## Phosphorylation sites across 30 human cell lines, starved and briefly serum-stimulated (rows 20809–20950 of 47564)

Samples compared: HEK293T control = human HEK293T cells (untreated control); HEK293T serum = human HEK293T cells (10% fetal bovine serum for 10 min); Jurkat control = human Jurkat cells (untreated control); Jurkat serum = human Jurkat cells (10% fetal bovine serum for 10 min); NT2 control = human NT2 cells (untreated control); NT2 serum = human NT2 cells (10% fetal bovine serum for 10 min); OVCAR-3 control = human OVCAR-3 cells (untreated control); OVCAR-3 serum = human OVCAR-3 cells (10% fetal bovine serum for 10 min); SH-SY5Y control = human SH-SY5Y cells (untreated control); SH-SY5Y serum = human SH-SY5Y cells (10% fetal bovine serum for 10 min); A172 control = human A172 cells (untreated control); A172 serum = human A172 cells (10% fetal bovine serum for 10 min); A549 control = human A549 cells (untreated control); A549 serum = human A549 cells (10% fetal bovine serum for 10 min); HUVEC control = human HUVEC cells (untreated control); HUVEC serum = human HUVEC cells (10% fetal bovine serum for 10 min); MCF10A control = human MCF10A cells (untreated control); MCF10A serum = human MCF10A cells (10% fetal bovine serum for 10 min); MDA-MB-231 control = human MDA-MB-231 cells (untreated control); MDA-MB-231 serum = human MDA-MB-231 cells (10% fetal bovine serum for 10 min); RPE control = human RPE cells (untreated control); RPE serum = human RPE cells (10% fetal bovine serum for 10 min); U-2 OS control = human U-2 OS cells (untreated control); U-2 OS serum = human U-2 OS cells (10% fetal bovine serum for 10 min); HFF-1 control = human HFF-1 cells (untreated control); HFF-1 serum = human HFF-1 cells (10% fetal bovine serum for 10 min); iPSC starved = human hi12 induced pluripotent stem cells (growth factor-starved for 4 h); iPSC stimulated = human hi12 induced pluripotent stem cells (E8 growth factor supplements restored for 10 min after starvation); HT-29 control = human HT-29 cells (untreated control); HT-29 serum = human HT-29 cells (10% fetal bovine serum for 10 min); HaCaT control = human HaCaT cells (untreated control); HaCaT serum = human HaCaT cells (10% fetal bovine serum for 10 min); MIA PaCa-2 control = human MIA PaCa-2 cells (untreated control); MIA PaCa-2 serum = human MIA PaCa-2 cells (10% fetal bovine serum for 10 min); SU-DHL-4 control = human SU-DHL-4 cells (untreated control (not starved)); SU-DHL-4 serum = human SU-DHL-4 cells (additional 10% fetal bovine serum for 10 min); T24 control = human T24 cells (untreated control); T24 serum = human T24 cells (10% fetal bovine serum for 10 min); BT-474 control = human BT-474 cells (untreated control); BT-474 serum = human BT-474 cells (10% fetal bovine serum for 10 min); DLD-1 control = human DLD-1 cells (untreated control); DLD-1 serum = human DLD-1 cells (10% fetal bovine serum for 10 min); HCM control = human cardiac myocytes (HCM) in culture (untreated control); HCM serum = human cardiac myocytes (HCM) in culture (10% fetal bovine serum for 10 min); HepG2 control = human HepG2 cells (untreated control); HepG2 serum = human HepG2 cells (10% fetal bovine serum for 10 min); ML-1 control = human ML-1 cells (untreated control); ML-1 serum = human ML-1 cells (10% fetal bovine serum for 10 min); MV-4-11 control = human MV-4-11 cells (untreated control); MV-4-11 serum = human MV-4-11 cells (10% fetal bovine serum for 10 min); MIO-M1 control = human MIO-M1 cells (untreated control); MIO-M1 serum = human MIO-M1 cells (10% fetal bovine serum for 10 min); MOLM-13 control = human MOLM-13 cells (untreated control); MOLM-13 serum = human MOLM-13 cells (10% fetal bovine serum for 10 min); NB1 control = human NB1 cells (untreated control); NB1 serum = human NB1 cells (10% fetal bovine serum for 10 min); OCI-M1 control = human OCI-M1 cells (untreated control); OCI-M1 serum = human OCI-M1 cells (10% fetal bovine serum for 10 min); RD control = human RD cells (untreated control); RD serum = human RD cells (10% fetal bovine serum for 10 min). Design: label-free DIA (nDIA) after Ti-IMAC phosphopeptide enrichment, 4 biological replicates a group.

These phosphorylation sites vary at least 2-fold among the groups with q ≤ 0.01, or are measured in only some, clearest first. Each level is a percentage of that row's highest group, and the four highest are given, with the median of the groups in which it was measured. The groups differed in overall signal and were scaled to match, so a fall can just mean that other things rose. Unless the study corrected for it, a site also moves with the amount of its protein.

  Putative transcription factor Ovo-like 1 (OVOL1 S264) [O14753]; HaCaT control (100), HaCaT serum (64), HT-29 control (32), BT-474 control (26), median of 10 (13)
  AP-1 complex-associated regulatory protein (AP1AR T228) [Q63HQ0]; MIA PaCa-2 serum (100), SU-DHL-4 control (96), HT-29 serum (84), SU-DHL-4 serum (83), median of 18 (39)
  Serine/threonine-protein kinase tousled-like 1 (TLK1 S190) [Q9UKI8]; RD control (100), NB1 control (82), HT-29 control (80), RD serum (77), median of 42 (35)
  Tyrosine-protein kinase ABL1 (ABL1 S620) [P00519]; HCM serum (100), HCM control (97), ML-1 serum (92), NT2 control (82), median of 30 (16)
  Transforming acidic coiled-coil-containing protein 3 (TACC3 S402) [Q9Y6A5]; iPSC stimulated (100), iPSC starved (88), Jurkat control (61), Jurkat serum (53), median of 22 (9)
  Breast cancer type 1 susceptibility protein (BRCA1 T509) [P38398]; iPSC stimulated (100), DLD-1 serum (97), iPSC starved (83), NT2 control (68), median of 24 (21)
  Protein AHNAK2 (AHNAK2 S4450) [Q8IVF2]; HCM control (100), HCM serum (31), HaCaT control (22), RPE control (15), median of 26 (5)
  [F-actin]-monooxygenase MICAL3 (MICAL3 S1362) [Q7RTP6]; T24 control (100), ML-1 control (74), MDA-MB-231 serum (73), NB1 serum (64), median of 32 (23)
  Forkhead box protein K1 (FOXK1 S420) [P85037]; HEK293T control (100), HFF-1 control (95), ML-1 control (90), HUVEC control (87), median of 60 (59)
  Zinc finger protein 609 (ZNF609 S433) [O15014]; SH-SY5Y control (100), iPSC starved (77), RD control (75), SH-SY5Y serum (69), median of 50 (21)
  Condensin complex subunit 1 (NCAPD2 T1339) [Q15021]; iPSC stimulated (100), U-2 OS control (99), U-2 OS serum (76), iPSC starved (75), median of 46 (38)
  Ubiquitin carboxyl-terminal hydrolase 32 (USP32 S450) [Q8NFA0]; ML-1 control (100), ML-1 serum (96), OCI-M1 serum (77), OCI-M1 control (73), median of 20 (11)
  Protein kinase C alpha type (PRKCA S226) [P17252]; HFF-1 control (100), HFF-1 serum (93), HCM serum (52), HCM control (50), median of 58 (10)
  Microtubule-associated protein 4 (MAP4 S507) [P27816]; HFF-1 control (100), HFF-1 serum (93), HUVEC control (87), HUVEC serum (85), median of 60 (25)
  Actin filament-associated protein 1 (AFAP1 S711) [Q8N556]; OVCAR-3 control (100), T24 control (95), HaCaT control (80), HUVEC control (53), median of 34 (9)
  CAP-Gly domain-containing linker protein 1 (CLIP1 S147) [P30622]; MIO-M1 control (100), ML-1 control (90), MIO-M1 serum (85), A549 control (78), median of 60 (35)
  Centrosomal protein of 170 kDa protein B (CEP170B S986) [Q9Y4F5]; HaCaT control (100), HaCaT serum (69), A172 control (54), DLD-1 control (52), median of 42 (16)
  Replication termination factor 2 (RTF2 S207) [Q9BY42]; BT-474 control (100), HCM control (65), MIO-M1 serum (48), BT-474 serum (42), median of 20 (7)
  Protein 4.1 (EPB41 S85) [P11171]; SH-SY5Y serum (100), HEK293T serum (77), HEK293T control (65), SH-SY5Y control (53), median of 22 (16)
  Nuclear pore complex protein Nup153 (NUP153 S607) [P49790]; RD control (100), RD serum (88), MCF10A serum (72), SH-SY5Y control (62), median of 60 (30)
  Ankyrin-2 (ANK2 T2583) [Q01484]; NB1 control (100), NB1 serum (93), SH-SY5Y serum (11), SH-SY5Y control (10), median of 8 (5)
  Dual specificity protein kinase TTK (TTK T33) [P33981]; MDA-MB-231 serum (100), MDA-MB-231 control (96), iPSC starved (88), MIA PaCa-2 control (88), median of 42 (25)
  Tyrosine-protein kinase ABL2 (ABL2 Y439) [P42684]; HUVEC serum (100), HUVEC control (89), OCI-M1 serum (74), U-2 OS serum (59), median of 36 (21)
  Glucose-6-phosphate 1-dehydrogenase (G6PD T506) [P11413]; A549 control (100), A549 serum (95), HFF-1 control (46), HFF-1 serum (34), median of 18 (9)
  Ran-binding protein 10 (RANBP10 S386) [Q6VN20]; T24 control (100), HaCaT control (67), HepG2 serum (65), SU-DHL-4 control (64), median of 60 (35)
  Guanine nucleotide exchange protein SMCR8 (SMCR8 S498) [Q8TEV9]; SH-SY5Y control (100), SH-SY5Y serum (93), MDA-MB-231 control (81), MV-4-11 serum (68), median of 60 (27)
  CREB-binding protein (CREBBP S1030) [Q92793]; U-2 OS serum (100), RD serum (87), NT2 serum (79), iPSC stimulated (76), median of 34 (17)
  DNA-binding protein Ikaros (IKZF1 S445) [Q13422]; SU-DHL-4 serum (100), SU-DHL-4 control (98), Jurkat control (5), Jurkat serum (<1)
  Rab5 GDP/GTP exchange factor (RABGEF1 S400) [Q9UJ41]; OCI-M1 control (100), OCI-M1 serum (88), MDA-MB-231 control (27), NB1 control (16), median of 24 (9)
  TLC domain-containing protein 3A (TLCD3A T250) [Q8TBR7]; HepG2 serum (100), HepG2 control (90), DLD-1 serum (26), DLD-1 control (21), median of 10 (3)
  Glutamine--tRNA ligase (QARS1 T47) [P47897]; HEK293T control (100), RPE control (93), RPE serum (79), HFF-1 control (56), median of 28 (12)
  Histone H2B type 1-O (H2BC17 S39) [P23527]; SU-DHL-4 serum (100), SU-DHL-4 control (98), U-2 OS control (40), U-2 OS serum (32), median of 24 (7)
  Eukaryotic translation initiation factor 4E-binding protein 1 (EIF4EBP1 T46) [Q13541]; U-2 OS serum (100), iPSC starved (96), A549 serum (96), HUVEC control (85), median of 60 (37)
  Band 4.1-like protein 2 (EPB41L2 S47) [O43491]; HFF-1 control (100), iPSC stimulated (57), U-2 OS serum (53), U-2 OS control (51), median of 40 (13)
  Cytohesin-2 (CYTH2 S45) [Q99418]; iPSC stimulated (100), iPSC starved (53), MOLM-13 serum (18), MDA-MB-231 serum (18), median of 18 (13)
  Potassium voltage-gated channel subfamily KQT member 5 (KCNQ5 S807) [Q9NR82]; MOLM-13 control (100), SU-DHL-4 control (85), MOLM-13 serum (77), RD control (75), median of 28 (15)
  PAXIP1-associated glutamate-rich protein 1 (PAGR1 S237) [Q9BTK6]; iPSC stimulated (100), BT-474 serum (97), BT-474 control (95), MV-4-11 serum (88), median of 60 (58)
  28S rRNA (cytosine(4447)-C(5))-methyltransferase (NOP2 S786) [P46087]; NT2 control (100), NT2 serum (71), A549 control (66), OCI-M1 serum (62), median of 60 (34)
  Retinoblastoma-like protein 2 (RBL2 S982) [Q08999]; HEK293T control (100), HT-29 control (93), HT-29 serum (92), HEK293T serum (76), median of 52 (18)
  RAC-alpha serine/threonine-protein kinase (AKT1 S124) [P31749]; HFF-1 control (100), HFF-1 serum (79), HUVEC control (61), HUVEC serum (59), median of 60 (21)
  cAMP-dependent protein kinase catalytic subunit PRKX (PRKX T203) [P51817]; BT-474 control (100), BT-474 serum (95), HUVEC control (68), HUVEC serum (58), median of 30 (31)
  Radixin (RDX S249) [P35241]; MV-4-11 control (100), MV-4-11 serum (94), MOLM-13 serum (92), Jurkat control (91), median of 14 (46)
  Protein TANC2 (TANC2 S1777) [Q9HCD6]; T24 control (100), HFF-1 control (82), HFF-1 serum (63), U-2 OS serum (62), median of 20 (8)
  Nucleoprotein TPR (TPR S2155) [P12270]; RPE serum (100), MIA PaCa-2 serum (89), MCF10A serum (88), A549 serum (78), median of 60 (38)
  Zinc finger protein 444 (ZNF444 S104) [Q8N0Y2]; U-2 OS serum (100), iPSC stimulated (86), Jurkat serum (58), iPSC starved (47), median of 38 (15)
  Protein arginine N-methyltransferase 1 (PRMT1 T334) [Q99873]; SH-SY5Y control (100), RD control (84), RD serum (68), SH-SY5Y serum (60), median of 22 (8)
  Semaphorin-4B (SEMA4B S809) [Q9NPR2]; ML-1 serum (100), ML-1 control (69), HT-29 serum (17), HT-29 control (9), median of 10 (4)
  Fibroblast growth factor receptor substrate 2 (FRS2 S503) [Q8WU20]; HT-29 serum (100), HaCaT serum (96), MCF10A serum (70), NT2 serum (61), median of 26 (31)
  Gem-associated protein 6 (GEMIN6 S166) [Q8WXD5]; SH-SY5Y control (100), SH-SY5Y serum (98), RD control (39), HEK293T serum (35), median of 20 (14)
  SH3 and cysteine-rich domain-containing protein (STAC S56) [Q99469]; NB1 serum (100), SH-SY5Y control (85), SH-SY5Y serum (59), MIO-M1 serum (56), median of 22 (15)
  Iron-sulfur cluster assembly enzyme ISCU (ISCU S29) [Q9H1K1]; HaCaT control (100), HT-29 serum (92), HT-29 control (82), MIA PaCa-2 control (72), median of 30 (23)
  Myosin-14 (MYH14 T1462) [Q7Z406]; HT-29 serum (100), HT-29 control (94), HaCaT control (21), HaCaT serum (21), median of 12 (12)
  Structure-specific endonuclease subunit SLX4 (SLX4 S1329) [Q8IY92]; MV-4-11 serum (100), MV-4-11 control (96), U-2 OS control (62), NT2 control (60), median of 40 (28)
  Pro-neuregulin-1, membrane-bound isoform (NRG1 S515) [Q02297]; A549 serum (100), A549 control (61), NB1 serum (26), NB1 control (23), median of 20 (10)
  Double-stranded RNA-specific adenosine deaminase (ADAR T601) [P55265]; HFF-1 serum (100), RPE serum (62), MIA PaCa-2 serum (62), NB1 serum (60), median of 60 (18)
  Protein EFR3 homolog A (EFR3A S422) [Q14156]; ML-1 control (100), DLD-1 control (91), ML-1 serum (84), T24 control (83), median of 36 (30)
  Homeobox protein SIX1 (SIX1 S204) [Q15475]; RD serum (100), RD control (100), HEK293T control (82), HEK293T serum (75), median of 22 (8)
  Pyridoxal-dependent decarboxylase domain-containing protein 1 (PDXDC1 S786) [Q6P996]; ML-1 serum (100), ML-1 control (93), HUVEC serum (84), OCI-M1 control (77), median of 46 (18)
  Nuclear factor of activated T-cells, cytoplasmic 3 (NFATC3 S1063) [Q12968]; Jurkat serum (100), Jurkat control (98), NB1 control (77), OCI-M1 control (70), median of 48 (14)
  Low density lipoprotein receptor adapter protein 1 (LDLRAP1 S186) [Q5SW96]; NT2 control (100), NT2 serum (58), ML-1 control (56), HaCaT control (52), median of 36 (15)
  TANK-binding kinase 1-binding protein 1 (TBKBP1 S184) [A7MCY6]; OCI-M1 serum (100), OCI-M1 control (86), RD serum (46), RD control (35), median of 12 (25)
  E3 ubiquitin-protein ligase TRAIP (TRAIP S347) [Q9BWF2]; Jurkat control (100), Jurkat serum (86), NB1 control (57), NB1 serum (49), median of 34 (24)
  Vasodilator-stimulated phosphoprotein (VASP S239) [P50552]; SU-DHL-4 control (100), SU-DHL-4 serum (74), MIO-M1 serum (30), HFF-1 control (30), median of 36 (11)
  Splicing factor 3A subunit 2 (SF3A2 S222) [Q15428]; BT-474 serum (100), HUVEC control (94), BT-474 control (91), ML-1 serum (79), median of 58 (24)
  E3 ubiquitin-protein ligase HUWE1 (HUWE1 S2600) [Q7Z6Z7]; iPSC stimulated (100), iPSC starved (66), MCF10A serum (55), HUVEC serum (49), median of 32 (20)
  Pericentriolar material 1 protein (PCM1 S384) [Q15154]; OVCAR-3 serum (100), MOLM-13 control (95), SU-DHL-4 control (87), SU-DHL-4 serum (66), median of 24 (7)
  Microtubule-associated serine/threonine-protein kinase 4 (MAST4 S1997) [O15021]; HCM control (100), HCM serum (25), HT-29 control (18), MCF10A control (16), median of 20 (6)
  Nuclear distribution protein nudE homolog 1 (NDE1 S282) [Q9NXR1]; NB1 serum (100), NB1 control (100), MIO-M1 control (95), MIA PaCa-2 control (94), median of 60 (48)
  Thyroid receptor-interacting protein 11 (TRIP11 S1891) [Q15643]; BT-474 control (100), BT-474 serum (93), HFF-1 control (72), DLD-1 control (63), median of 60 (30)
  Centrosomal protein of 104 kDa (CEP104 S357) [O60308]; ML-1 serum (100), HEK293T serum (91), HUVEC serum (86), SH-SY5Y serum (62), median of 56 (30)
  Zinc finger and BTB domain-containing protein 11 (ZBTB11 S817) [O95625]; HEK293T serum (100), T24 control (83), HEK293T control (77), OVCAR-3 serum (55), median of 20 (23)
  Stromal interaction molecule 1 (STIM1 S519) [Q13586]; Jurkat serum (100), Jurkat control (80), OVCAR-3 serum (74), HaCaT control (72), median of 60 (22)
  SRSF protein kinase 1 (SRPK1 S309) [Q96SB4]; Jurkat control (100), MIA PaCa-2 control (55), SU-DHL-4 serum (51), T24 serum (41), median of 30 (8)
  Zinc finger protein 687 (ZNF687 T377) [Q8N1G0]; HT-29 serum (100), MCF10A serum (86), A172 serum (76), NB1 serum (74), median of 60 (35)
  AT-rich interactive domain-containing protein 1B (ARID1B S599) [Q8NFD5]; SH-SY5Y control (100), NB1 serum (94), NB1 control (88), SH-SY5Y serum (76), median of 32 (50)
  Lysine-specific demethylase 6A (KDM6A S846) [O15550]; BT-474 serum (100), MCF10A control (82), BT-474 control (79), ML-1 control (64), median of 14 (41)
  Dual specificity mitogen-activated protein kinase kinase 4 (MAP2K4 Y397) [P45985]; A172 serum (100), MIA PaCa-2 serum (99), MIA PaCa-2 control (97), A172 control (76), median of 44 (26)
  Serine/threonine-protein kinase tousled-like 1 (TLK1 S170) [Q9UKI8]; OVCAR-3 serum (100), NT2 serum (71), MDA-MB-231 control (66), HEK293T serum (47), median of 16 (15)
  Histone deacetylase complex subunit SAP130 (SAP130 S300) [Q9H0E3]; SU-DHL-4 control (100), HepG2 serum (88), SU-DHL-4 serum (85), HepG2 control (82), median of 60 (27)
  Zinc finger protein 318 (ZNF318 S136) [Q5VUA4]; SU-DHL-4 control (100), SU-DHL-4 serum (92), HepG2 serum (45), HT-29 serum (44), median of 60 (20)
  Microtubule-actin cross-linking factor 1, isoforms 1/2/3/4/5 (MACF1 T2160) [Q9UPN3]; RD control (100), RD serum (91), MIO-M1 control (75), HUVEC control (53), median of 16 (28)
  Folliculin-interacting protein 1 (FNIP1 S686) [Q8TF40]; MIO-M1 control (100), HCM serum (84), HFF-1 serum (60), HCM control (51), median of 30 (19)
  Zinc finger protein 592 (ZNF592 S361) [Q92610]; Jurkat control (100), Jurkat serum (90), HT-29 serum (30), OCI-M1 control (29), median of 16 (12)
  Regulator of microtubule dynamics protein 3 (RMDN3 S46) [Q96TC7]; HFF-1 control (100), HFF-1 serum (83), MCF10A control (56), ML-1 serum (56), median of 60 (23)
  Rho guanine nucleotide exchange factor 11 (ARHGEF11 S1458) [O15085]; NB1 control (100), NB1 serum (97), MCF10A control (86), SH-SY5Y control (67), median of 56 (24)
  Cell cycle checkpoint control protein RAD9B (RAD9B S282) [Q6WBX8]; Jurkat serum (100), Jurkat control (93), MV-4-11 serum (74), MV-4-11 control (52), median of 16 (14)
  Nuclear speckle splicing regulatory protein 1 (NSRP1 T275) [Q9H0G5]; DLD-1 serum (100), DLD-1 control (94), OCI-M1 serum (84), OCI-M1 control (82), median of 60 (40)
  Nucleolar transcription factor 1 (UBTF S412) [P17480]; HepG2 control (100), HepG2 serum (80), iPSC starved (41), RPE control (29), median of 50 (10)
  AP-4 complex accessory subunit Tepsin (TEPSIN S333) [Q96N21]; A549 serum (100), A549 control (95), SH-SY5Y control (60), HEK293T control (59), median of 60 (23)
  Protein LSM14 homolog A (LSM14A S178) [Q8ND56]; MCF10A serum (100), HFF-1 serum (80), OVCAR-3 serum (68), HCM serum (65), median of 60 (21)
  [F-actin]-monooxygenase MICAL1 (MICAL1 S625) [Q8TDZ2]; NB1 serum (100), NB1 control (90), MOLM-13 serum (56), MOLM-13 control (49), median of 18 (27)
  Serine/threonine-protein kinase PRP4 homolog (PRP4K S437) [Q13523]; Jurkat control (100), Jurkat serum (90), HEK293T control (79), MOLM-13 serum (72), median of 60 (42)
  Serine/threonine-protein kinase PRP4 homolog (PRP4K S431) [Q13523]; Jurkat control (100), Jurkat serum (90), HEK293T control (79), MOLM-13 serum (72), median of 60 (42)
  Very long-chain specific acyl-CoA dehydrogenase, mitochondrial (ACADVL S319) [P49748]; NB1 control (100), NB1 serum (94), HepG2 serum (61), SH-SY5Y control (60), median of 34 (16)
  Interleukin-4 receptor subunit alpha (IL4R S616) [P24394]; RD serum (100), RD control (100), OCI-M1 control (59), OCI-M1 serum (58), median of 22 (10)
  Phosphatidylinositol-3-phosphate phosphatase MTMR1 (MTMR1 S39) [Q13613]; OVCAR-3 control (100), HaCaT control (32), HEK293T control (32), HT-29 control (29), median of 28 (3)
  Mitotic checkpoint serine/threonine-protein kinase BUB1 (BUB1 S459) [O43683]; OCI-M1 serum (100), OCI-M1 control (95), NT2 control (82), NT2 serum (80), median of 28 (35)
  BTB/POZ domain-containing protein KCTD5 (KCTD5 S29) [Q9NXV2]; MIO-M1 serum (100), ML-1 serum (47), ML-1 control (24), NB1 serum (18), median of 24 (7)
  Teneurin-4 (TENM4 S196) [Q6N022]; NB1 control (100), SH-SY5Y control (82), NB1 serum (24), SH-SY5Y serum (22), median of 8 (20)
  Tyrosine--tRNA ligase, cytoplasmic (YARS1 S366) [P54577]; MCF10A control (100), MCF10A serum (56), HaCaT serum (23), U-2 OS serum (16), median of 20 (7)
  AP-4 complex subunit epsilon-1 (AP4E1 S676) [Q9UPM8]; HFF-1 control (100), MIO-M1 control (95), HCM control (87), HFF-1 serum (80), median of 60 (26)
  Transketolase (TKT T287) [P29401]; A549 control (100), A549 serum (95), SU-DHL-4 control (69), MCF10A control (58), median of 60 (25)
  TBC1 domain family member 5 (TBC1D5 S539) [Q92609]; A172 serum (100), HCM serum (91), A172 control (76), HFF-1 serum (70), median of 60 (31)
  Brefeldin A-inhibited guanine nucleotide-exchange protein 2 (ARFGEF2 S277) [Q9Y6D5]; HUVEC control (100), BT-474 serum (89), HCM serum (81), HUVEC serum (79), median of 60 (35)
  Large ribosomal subunit protein eL24 (RPL24 S86) [P83731]; HCM serum (100), RPE serum (87), MIO-M1 serum (74), HCM control (70), median of 60 (25)
  Heat shock protein 105 kDa (HSPH1 S557) [Q92598]; MDA-MB-231 serum (100), MIA PaCa-2 serum (97), DLD-1 serum (91), MIA PaCa-2 control (83), median of 60 (41)
  RANBP2-like and GRIP domain-containing protein 8 (RGPD8 S21) [O14715]; DLD-1 control (100), DLD-1 serum (94), NT2 control (78), A549 control (76), median of 48 (25)
  Brefeldin A-inhibited guanine nucleotide-exchange protein 1 (ARFGEF1 S1569) [Q9Y6D6]; HT-29 control (100), HT-29 serum (96), NT2 control (80), OVCAR-3 serum (70), median of 60 (23)
  Vasculin-like protein 1 (GPBP1L1 S274) [Q9HC44]; HepG2 serum (100), HepG2 control (96), HUVEC control (91), HFF-1 control (90), median of 58 (36)
  Meiotic recombination protein REC8 homolog (REC8 S148) [O95072]; SH-SY5Y serum (100), SH-SY5Y control (63), OCI-M1 control (<1), OCI-M1 serum (<1)
  Calcium-binding and coiled-coil domain-containing protein 2 (CALCOCO2 S388) [Q13137]; DLD-1 serum (100), MV-4-11 serum (62), HCM serum (50), NB1 serum (45), median of 20 (23)
  Condensin-2 complex subunit D3 (NCAPD3 S508) [P42695]; Jurkat control (100), Jurkat serum (91), T24 control (88), MOLM-13 serum (62), median of 16 (32)
  E3 ubiquitin-protein ligase RING1 (RING1 S38) [Q06587]; HepG2 control (100), HepG2 serum (95), U-2 OS serum (59), Jurkat control (54), median of 60 (27)
  CTD small phosphatase-like protein 2 (CTDSPL2 S165) [Q05D32]; T24 serum (100), MOLM-13 serum (97), Jurkat control (83), Jurkat serum (76), median of 46 (37)
  Proliferation marker protein Ki-67 (MKI67 T1176) [P46013]; HaCaT control (100), DLD-1 control (97), DLD-1 serum (86), MIA PaCa-2 control (77), median of 40 (19)
  Transcription factor HIVEP3 (HIVEP3 S961) [Q5T1R4]; SU-DHL-4 control (100), SU-DHL-4 serum (67), MV-4-11 serum (14), RD control (8), median of 14 (5)
  Lipoma-preferred partner (LPP S375) [Q93052]; HFF-1 control (100), HFF-1 serum (70), RPE control (42), HUVEC serum (39), median of 36 (14)
  Ankyrin repeat domain-containing protein 11 (ANKRD11 S609) [Q6UB99]; T24 control (100), HepG2 serum (73), HepG2 control (67), MV-4-11 control (60), median of 56 (17)
  Zinc finger protein 512B (ZNF512B T677) [Q96KM6]; BT-474 control (100), BT-474 serum (34), HEK293T control (29), OVCAR-3 serum (28), median of 24 (8)
  ATP-citrate synthase (ACLY S455) [P53396]; HEK293T control (100), Jurkat control (89), Jurkat serum (60), SU-DHL-4 serum (57), median of 60 (16)
  C-Jun-amino-terminal kinase-interacting protein 4 (SPAG9 S311) [O60271]; T24 control (100), MDA-MB-231 control (82), MDA-MB-231 serum (76), HEK293T control (63), median of 30 (28)
  Endoplasmic reticulum transmembrane helix translocase (ATP13A1 S899) [Q9HD20]; SH-SY5Y control (100), SH-SY5Y serum (93), OCI-M1 serum (89), NB1 serum (88), median of 60 (41)
  COP9 signalosome complex subunit 3 (COPS3 S410) [Q9UNS2]; SU-DHL-4 control (100), SU-DHL-4 serum (97), MIA PaCa-2 control (57), OVCAR-3 serum (48), median of 38 (13)
  Protein diaphanous homolog 3 (DIAPH3 S175) [Q9NSV4]; MDA-MB-231 serum (100), MDA-MB-231 control (88), OCI-M1 serum (46), OCI-M1 control (43), median of 28 (13)
  Pro-interleukin-16 (IL16 S966) [Q14005]; MV-4-11 serum (100), MV-4-11 control (84), SU-DHL-4 serum (26), SU-DHL-4 control (25), median of 8 (8)
  Cyclin-dependent kinase 11B (CDK11B S785) [P21127]; HepG2 serum (100), HepG2 control (96), ML-1 serum (93), iPSC starved (92), median of 60 (44)
  Negative elongation factor A (NELFA S233) [Q9H3P2]; HFF-1 serum (100), MCF10A serum (80), HEK293T control (58), HepG2 serum (52), median of 60 (34)
  cAMP-responsive element modulator (CREM S129) [Q03060]; A549 serum (100), ML-1 serum (39), A549 control (37), U-2 OS serum (27), median of 16 (9)
  Scaffold attachment factor B1 (SAFB S235) [Q15424]; NT2 serum (100), Jurkat control (80), Jurkat serum (62), OCI-M1 serum (55), median of 34 (26)
  COMM domain-containing protein 10 (COMMD10 S155) [Q9Y6G5]; A172 control (100), NB1 control (94), A172 serum (93), MDA-MB-231 control (90), median of 60 (34)
  Nuclear receptor corepressor 2 (NCOR2 S121) [Q9Y618]; MIO-M1 control (100), HFF-1 control (98), ML-1 control (95), BT-474 control (90), median of 40 (25)
  Nuclear cap-binding protein subunit 2 (NCBP2 S130) [P52298]; OVCAR-3 control (100), OVCAR-3 serum (88), Jurkat control (85), SH-SY5Y serum (84), median of 22 (38)
  Protein PRRC2B (PRRC2B S783) [Q5JSZ5]; T24 control (100), T24 serum (43), RD serum (29), HT-29 serum (22), median of 20 (10)
  Rap1 GTPase-activating protein 2 (RAP1GAP2 T593) [Q684P5]; MV-4-11 control (100), U-2 OS control (75), MV-4-11 serum (73), U-2 OS serum (70), median of 24 (23)
  Autophagy-related protein 9A (ATG9A S654) [Q7Z3C6]; RD serum (100), RD control (73), RPE control (58), A172 serum (49), median of 42 (29)
  Myb-related protein B (MYBL2 T487) [P10244]; NB1 control (100), NB1 serum (77), SH-SY5Y control (68), HEK293T serum (67), median of 26 (22)
  Caspase recruitment domain-containing protein 11 (CARD11 S925) [Q9BXL7]; HUVEC control (100), HUVEC serum (98), A172 serum (61), A172 control (58), median of 20 (26)
  Transmembrane channel-like protein 8 (TMC8 S658) [Q8IU68]; MV-4-11 serum (100), MV-4-11 control (97), SU-DHL-4 control (56), MOLM-13 serum (55), median of 14 (20)
  Structure-specific endonuclease subunit SLX4 (SLX4 S1679) [Q8IY92]; SU-DHL-4 serum (100), HaCaT control (48), T24 control (47), NT2 control (46), median of 18 (26)
  FACT complex subunit SPT16 (SUPT16H S650) [Q9Y5B9]; RD control (100), RD serum (94), SU-DHL-4 control (80), HEK293T control (70), median of 60 (33)
  Caspase activity and apoptosis inhibitor 1 (CAAP1 S217) [Q9H8G2]; MV-4-11 serum (100), MV-4-11 control (88), HepG2 control (80), NT2 serum (69), median of 38 (17)
  Nestin (NES S1442) [P48681]; RD serum (100), RD control (94), A172 serum (71), MIO-M1 serum (57), median of 24 (23)